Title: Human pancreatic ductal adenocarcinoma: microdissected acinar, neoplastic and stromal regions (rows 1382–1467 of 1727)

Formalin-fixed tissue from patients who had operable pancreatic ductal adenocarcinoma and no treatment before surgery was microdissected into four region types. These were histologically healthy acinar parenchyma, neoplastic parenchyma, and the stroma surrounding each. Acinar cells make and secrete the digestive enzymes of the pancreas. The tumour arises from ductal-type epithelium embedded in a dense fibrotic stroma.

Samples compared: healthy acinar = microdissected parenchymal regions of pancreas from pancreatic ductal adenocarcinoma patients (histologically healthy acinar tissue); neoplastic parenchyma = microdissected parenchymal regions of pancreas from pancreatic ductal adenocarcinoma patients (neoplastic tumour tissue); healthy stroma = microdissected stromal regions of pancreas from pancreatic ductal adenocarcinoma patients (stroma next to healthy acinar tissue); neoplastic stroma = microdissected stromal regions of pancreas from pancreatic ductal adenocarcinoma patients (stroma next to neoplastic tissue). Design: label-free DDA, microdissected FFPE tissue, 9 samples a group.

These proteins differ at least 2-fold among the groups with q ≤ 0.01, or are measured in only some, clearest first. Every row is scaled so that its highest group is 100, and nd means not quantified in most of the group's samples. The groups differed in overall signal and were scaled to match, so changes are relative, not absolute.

{"Gene": "GNAO1", "Protein name": "Guanine nucleotide-binding protein G(o) subunit alpha", "healthy acinar": 34, "neoplastic parenchyma": "nd", "healthy stroma": 100, "neoplastic stroma": 94}
{"Gene": "SERPINA3", "Protein name": "Alpha-1-antichymotrypsin", "healthy acinar": 48, "neoplastic parenchyma": 29, "healthy stroma": 100, "neoplastic stroma": 85}
{"Gene": "GIPC2", "Protein name": "PDZ domain-containing protein GIPC2", "healthy acinar": 100, "neoplastic parenchyma": 28, "healthy stroma": 44, "neoplastic stroma": 61}
{"Gene": "RNF20", "Protein name": "E3 ubiquitin-protein ligase BRE1A", "healthy acinar": 100, "neoplastic parenchyma": 98, "healthy stroma": 29, "neoplastic stroma": 36}
{"Gene": "SH3BGRL", "Protein name": "Adapter SH3BGRL", "healthy acinar": 42, "neoplastic parenchyma": 45, "healthy stroma": 100, "neoplastic stroma": 89}
{"Gene": "RPL29", "Protein name": "Large ribosomal subunit protein eL29", "healthy acinar": 100, "neoplastic parenchyma": 68, "healthy stroma": 42, "neoplastic stroma": 33}
{"Gene": "PELP1", "Protein name": "Proline-, glutamic acid- and leucine-rich protein 1", "healthy acinar": 100, "neoplastic parenchyma": 73, "healthy stroma": 37, "neoplastic stroma": 27}
{"Gene": "CAMK1", "Protein name": "Calcium/calmodulin-dependent protein kinase type 1", "healthy acinar": 48, "neoplastic parenchyma": 30, "healthy stroma": 82, "neoplastic stroma": 100}
{"Gene": "AACS", "Protein name": "Acetoacetyl-CoA synthetase", "healthy acinar": 65, "neoplastic parenchyma": 100, "healthy stroma": 38, "neoplastic stroma": 40}
{"Gene": "TBC1D24", "Protein name": "TBC1 domain family member 24", "healthy acinar": 100, "neoplastic parenchyma": 32, "healthy stroma": 29, "neoplastic stroma": 33}
{"Gene": "BCAS1", "Protein name": "Breast carcinoma-amplified sequence 1", "healthy acinar": 32, "neoplastic parenchyma": 100, "healthy stroma": 83, "neoplastic stroma": 81}
{"Gene": "RCN1", "Protein name": "Reticulocalbin-1", "healthy acinar": 40, "neoplastic parenchyma": 59, "healthy stroma": 91, "neoplastic stroma": 100}
{"Gene": "FIS1", "Protein name": "Mitochondrial fission 1 protein", "healthy acinar": 100, "neoplastic parenchyma": 87, "healthy stroma": 55, "neoplastic stroma": 41}
{"Gene": "ARAF", "Protein name": "Serine/threonine-protein kinase A-Raf", "healthy acinar": 43, "neoplastic parenchyma": 31, "healthy stroma": 100, "neoplastic stroma": 84}
{"Gene": "RPL18", "Protein name": "Large ribosomal subunit protein eL18", "healthy acinar": 100, "neoplastic parenchyma": 33, "healthy stroma": 51, "neoplastic stroma": 32}
{"Gene": "MCM7", "Protein name": "DNA replication licensing factor MCM7", "healthy acinar": 26, "neoplastic parenchyma": 100, "healthy stroma": 43, "neoplastic stroma": 47}
{"Gene": "SERPINA7", "Protein name": "Thyroxine-binding globulin", "healthy acinar": 29, "neoplastic parenchyma": "nd", "healthy stroma": 61, "neoplastic stroma": 100}
{"Gene": "HNRNPL", "Protein name": "Heterogeneous nuclear ribonucleoprotein L", "healthy acinar": 56, "neoplastic parenchyma": 100, "healthy stroma": 36, "neoplastic stroma": 43}
{"Gene": "C6orf132", "Protein name": "Uncharacterized protein C6orf132", "healthy acinar": 27, "neoplastic parenchyma": 100, "healthy stroma": "nd", "neoplastic stroma": "nd"}
{"Gene": "ELMOD2", "Protein name": "ELMO domain-containing protein 2", "healthy acinar": 100, "neoplastic parenchyma": 87, "healthy stroma": 44, "neoplastic stroma": 29}
{"Gene": "GIPC1", "Protein name": "PDZ domain-containing protein GIPC1", "healthy acinar": 100, "neoplastic parenchyma": 57, "healthy stroma": 28, "neoplastic stroma": 26}
{"Gene": "RAP1B", "Protein name": "Ras-related protein Rap-1b", "healthy acinar": 38, "neoplastic parenchyma": 45, "healthy stroma": 69, "neoplastic stroma": 100}
{"Gene": "PRPF38B", "Protein name": "Pre-mRNA-splicing factor 38B", "healthy acinar": 84, "neoplastic parenchyma": 100, "healthy stroma": 34, "neoplastic stroma": 52}
{"Gene": "EFHD1", "Protein name": "EF-hand domain-containing protein D1", "healthy acinar": 30, "neoplastic parenchyma": "nd", "healthy stroma": 53, "neoplastic stroma": 100}
{"Gene": "CAP2", "Protein name": "Adenylyl cyclase-associated protein 2", "healthy acinar": 33, "neoplastic parenchyma": 40, "healthy stroma": 100, "neoplastic stroma": 72}
{"Gene": "SLC17A5", "Protein name": "Sialin", "healthy acinar": 94, "neoplastic parenchyma": 100, "healthy stroma": 64, "neoplastic stroma": 33}
{"Gene": "HSPD1", "Protein name": "60 kDa heat shock protein, mitochondrial", "healthy acinar": 71, "neoplastic parenchyma": 100, "healthy stroma": 39, "neoplastic stroma": 29}
{"Gene": "LDHA", "Protein name": "L-lactate dehydrogenase A chain", "healthy acinar": 44, "neoplastic parenchyma": 100, "healthy stroma": 84, "neoplastic stroma": 86}
{"Gene": "PGAM5", "Protein name": "Serine/threonine-protein phosphatase PGAM5, mitochondrial", "healthy acinar": 41, "neoplastic parenchyma": 100, "healthy stroma": 51, "neoplastic stroma": 53}
{"Gene": "BLMH", "Protein name": "Bleomycin hydrolase", "healthy acinar": 37, "neoplastic parenchyma": 32, "healthy stroma": 66, "neoplastic stroma": 100}
{"Gene": "SQOR", "Protein name": "Sulfide:quinone oxidoreductase, mitochondrial", "healthy acinar": 40, "neoplastic parenchyma": 100, "healthy stroma": 36, "neoplastic stroma": 41}
{"Gene": "KIF2A", "Protein name": "Kinesin-like protein KIF2A", "healthy acinar": 41, "neoplastic parenchyma": 45, "healthy stroma": 100, "neoplastic stroma": 78}
{"Gene": "PLGRKT", "Protein name": "Plasminogen receptor (KT)", "healthy acinar": 30, "neoplastic parenchyma": 27, "healthy stroma": 83, "neoplastic stroma": 100}
{"Gene": "ALDH18A1", "Protein name": "Delta-1-pyrroline-5-carboxylate synthase", "healthy acinar": 100, "neoplastic parenchyma": 56, "healthy stroma": 32, "neoplastic stroma": 47}
{"Gene": "ITSN1", "Protein name": "Intersectin-1", "healthy acinar": 43, "neoplastic parenchyma": 40, "healthy stroma": 100, "neoplastic stroma": 78}
{"Gene": "NDUFB8", "Protein name": "NADH dehydrogenase [ubiquinone] 1 beta subcomplex subunit 8, mitochondrial", "healthy acinar": 100, "neoplastic parenchyma": 53, "healthy stroma": 31, "neoplastic stroma": 30}
{"Gene": "PSME3IP1", "Protein name": "PSME3-interacting protein", "healthy acinar": 37, "neoplastic parenchyma": 30, "healthy stroma": 74, "neoplastic stroma": 100}
{"Gene": "PLEKHO2", "Protein name": "Pleckstrin homology domain-containing family O member 2", "healthy acinar": 50, "neoplastic parenchyma": 36, "healthy stroma": 90, "neoplastic stroma": 100}
{"Gene": "PDHB", "Protein name": "Pyruvate dehydrogenase E1 component subunit beta, mitochondrial", "healthy acinar": 100, "neoplastic parenchyma": 55, "healthy stroma": 48, "neoplastic stroma": 45}
{"Gene": "SEC24C", "Protein name": "Protein transport protein Sec24C", "healthy acinar": 100, "neoplastic parenchyma": 83, "healthy stroma": 55, "neoplastic stroma": 46}
{"Gene": "AKR1B1", "Protein name": "Aldo-keto reductase family 1 member B1", "healthy acinar": 48, "neoplastic parenchyma": 45, "healthy stroma": 93, "neoplastic stroma": 100}
{"Gene": "CD2AP", "Protein name": "CD2-associated protein", "healthy acinar": 39, "neoplastic parenchyma": 94, "healthy stroma": 59, "neoplastic stroma": 100}
{"Gene": "LAMA4", "Protein name": "Laminin subunit alpha-4", "healthy acinar": 70, "neoplastic parenchyma": 47, "healthy stroma": 80, "neoplastic stroma": 100}
{"Gene": "MGAT3", "Protein name": "Beta-1,4-mannosyl-glycoprotein 4-beta-N-acetylglucosaminyltransferase", "healthy acinar": 100, "neoplastic parenchyma": 79, "healthy stroma": 49, "neoplastic stroma": 34}
{"Gene": "CYP20A1", "Protein name": "Cytochrome P450 20A1", "healthy acinar": 82, "neoplastic parenchyma": 100, "healthy stroma": 41, "neoplastic stroma": 37}
{"Gene": "MRPL11", "Protein name": "Large ribosomal subunit protein uL11m", "healthy acinar": 93, "neoplastic parenchyma": 100, "healthy stroma": 61, "neoplastic stroma": 35}
{"Gene": "RPS17", "Protein name": "Small ribosomal subunit protein eS17", "healthy acinar": 100, "neoplastic parenchyma": 48, "healthy stroma": 50, "neoplastic stroma": 57}
{"Gene": "RANBP2", "Protein name": "E3 SUMO-protein ligase RanBP2", "healthy acinar": 100, "neoplastic parenchyma": 60, "healthy stroma": 47, "neoplastic stroma": 37}
{"Gene": "SRP9", "Protein name": "Signal recognition particle 9 kDa protein", "healthy acinar": 100, "neoplastic parenchyma": 98, "healthy stroma": 53, "neoplastic stroma": 39}
{"Gene": "DHRS3", "Protein name": "Short-chain dehydrogenase/reductase 3", "healthy acinar": 48, "neoplastic parenchyma": 100, "healthy stroma": 34, "neoplastic stroma": 32}
{"Gene": "PSMB9", "Protein name": "Proteasome subunit beta type-9", "healthy acinar": 34, "neoplastic parenchyma": 100, "healthy stroma": 81, "neoplastic stroma": 57}
{"Gene": "FKBP1A", "Protein name": "Peptidyl-prolyl cis-trans isomerase FKBP1A", "healthy acinar": 77, "neoplastic parenchyma": 32, "healthy stroma": 100, "neoplastic stroma": 97}
{"Gene": "GOT2", "Protein name": "Aspartate aminotransferase, mitochondrial", "healthy acinar": 100, "neoplastic parenchyma": 92, "healthy stroma": 51, "neoplastic stroma": 37}
{"Gene": "PYGM", "Protein name": "Glycogen phosphorylase, muscle form", "healthy acinar": 30, "neoplastic parenchyma": 37, "healthy stroma": 74, "neoplastic stroma": 100}
{"Gene": "NHLRC2", "Protein name": "NHL repeat-containing protein 2", "healthy acinar": 100, "neoplastic parenchyma": 62, "healthy stroma": 34, "neoplastic stroma": 38}
{"Gene": "EPPK1", "Protein name": "Epiplakin", "healthy acinar": 28, "neoplastic parenchyma": 100, "healthy stroma": 28, "neoplastic stroma": 36}
{"Gene": "VARS1", "Protein name": "Valine--tRNA ligase", "healthy acinar": 100, "neoplastic parenchyma": 44, "healthy stroma": 50, "neoplastic stroma": 49}
{"Gene": "FSCN1", "Protein name": "Fascin", "healthy acinar": 47, "neoplastic parenchyma": 44, "healthy stroma": 70, "neoplastic stroma": 100}
{"Gene": "MTHFS", "Protein name": "5-formyltetrahydrofolate cyclo-ligase", "healthy acinar": 100, "neoplastic parenchyma": 81, "healthy stroma": 50, "neoplastic stroma": 33}
{"Gene": "ILVBL", "Protein name": "2-hydroxyacyl-CoA lyase 2", "healthy acinar": 100, "neoplastic parenchyma": 72, "healthy stroma": 44, "neoplastic stroma": 37}
{"Gene": "EHD1", "Protein name": "EH domain-containing protein 1", "healthy acinar": 49, "neoplastic parenchyma": 53, "healthy stroma": 100, "neoplastic stroma": 80}
{"Gene": "DPM1", "Protein name": "Dolichol-phosphate mannosyltransferase subunit 1", "healthy acinar": 85, "neoplastic parenchyma": 36, "healthy stroma": 81, "neoplastic stroma": 100}
{"Gene": "ATP1B1", "Protein name": "Sodium/potassium-transporting ATPase subunit beta-1", "healthy acinar": 80, "neoplastic parenchyma": 100, "healthy stroma": 39, "neoplastic stroma": 42}
{"Gene": "HSD17B4", "Protein name": "Peroxisomal multifunctional enzyme type 2", "healthy acinar": 100, "neoplastic parenchyma": 91, "healthy stroma": 50, "neoplastic stroma": 49}
{"Gene": "CRLF3", "Protein name": "Cytokine receptor-like factor 3", "healthy acinar": 29, "neoplastic parenchyma": 100, "healthy stroma": "nd", "neoplastic stroma": "nd"}
{"Gene": "CLMN", "Protein name": "Calmin", "healthy acinar": 81, "neoplastic parenchyma": 100, "healthy stroma": 39, "neoplastic stroma": 42}
{"Gene": "RPL19", "Protein name": "Large ribosomal subunit protein eL19", "healthy acinar": 100, "neoplastic parenchyma": 60, "healthy stroma": 54, "neoplastic stroma": 42}
{"Gene": "RAB3D", "Protein name": "Ras-related protein Rab-3D", "healthy acinar": 100, "neoplastic parenchyma": 57, "healthy stroma": 35, "neoplastic stroma": 39}
{"Gene": "ENPP4", "Protein name": "Bis(5'-adenosyl)-triphosphatase ENPP4", "healthy acinar": 67, "neoplastic parenchyma": 100, "healthy stroma": 48, "neoplastic stroma": 32}
{"Gene": "LAMA5", "Protein name": "Laminin subunit alpha-5", "healthy acinar": 77, "neoplastic parenchyma": 32, "healthy stroma": 100, "neoplastic stroma": 57}
{"Gene": "C1QB", "Protein name": "Complement C1q subcomponent subunit B", "healthy acinar": 30, "neoplastic parenchyma": 54, "healthy stroma": 71, "neoplastic stroma": 100}
{"Gene": "SULF2", "Protein name": "Extracellular sulfatase Sulf-2", "healthy acinar": 28, "neoplastic parenchyma": 53, "healthy stroma": "nd", "neoplastic stroma": 100}
{"Gene": "NARS1", "Protein name": "Asparagine--tRNA ligase, cytoplasmic", "healthy acinar": 100, "neoplastic parenchyma": 39, "healthy stroma": 48, "neoplastic stroma": 43}
{"Gene": "PIGR", "Protein name": "Polymeric immunoglobulin receptor", "healthy acinar": 28, "neoplastic parenchyma": 100, "healthy stroma": 54, "neoplastic stroma": 79}
{"Gene": "FOXK1", "Protein name": "Forkhead box protein K1", "healthy acinar": 100, "neoplastic parenchyma": 47, "healthy stroma": 53, "neoplastic stroma": 30}
{"Gene": "VTA1", "Protein name": "Vacuolar protein sorting-associated protein VTA1 homolog", "healthy acinar": 100, "neoplastic parenchyma": 97, "healthy stroma": 39, "neoplastic stroma": 51}
{"Gene": "GGT5", "Protein name": "Glutathione hydrolase 5 proenzyme", "healthy acinar": 40, "neoplastic parenchyma": 29, "healthy stroma": 76, "neoplastic stroma": 100}
{"Gene": "DR1", "Protein name": "Protein Dr1", "healthy acinar": 36, "neoplastic parenchyma": 89, "healthy stroma": 100, "neoplastic stroma": 90}
{"Gene": "PSMD2", "Protein name": "26S proteasome non-ATPase regulatory subunit 2", "healthy acinar": 100, "neoplastic parenchyma": 71, "healthy stroma": 50, "neoplastic stroma": 49}
{"Gene": "TMEM63A", "Protein name": "Mechanosensitive cation channel TMEM63A", "healthy acinar": 42, "neoplastic parenchyma": 100, "healthy stroma": 32, "neoplastic stroma": 52}
{"Gene": "CCDC47", "Protein name": "PAT complex subunit CCDC47", "healthy acinar": 100, "neoplastic parenchyma": 73, "healthy stroma": 50, "neoplastic stroma": 48}
{"Gene": "NHERF1", "Protein name": "Na(+)/H(+) exchange regulatory cofactor NHE-RF1", "healthy acinar": 55, "neoplastic parenchyma": 100, "healthy stroma": 44, "neoplastic stroma": 32}
{"Gene": "RASSF2", "Protein name": "Ras association domain-containing protein 2", "healthy acinar": 42, "neoplastic parenchyma": 33, "healthy stroma": 100, "neoplastic stroma": 96}
{"Gene": "DAP3", "Protein name": "Small ribosomal subunit protein mS29", "healthy acinar": 100, "neoplastic parenchyma": 88, "healthy stroma": 43, "neoplastic stroma": 36}
{"Gene": "FYTTD1", "Protein name": "UAP56-interacting factor", "healthy acinar": 62, "neoplastic parenchyma": 100, "healthy stroma": 29, "neoplastic stroma": 42}
{"Gene": "AKAP1", "Protein name": "A-kinase anchor protein 1, mitochondrial", "healthy acinar": 29, "neoplastic parenchyma": 77, "healthy stroma": 50, "neoplastic stroma": 100}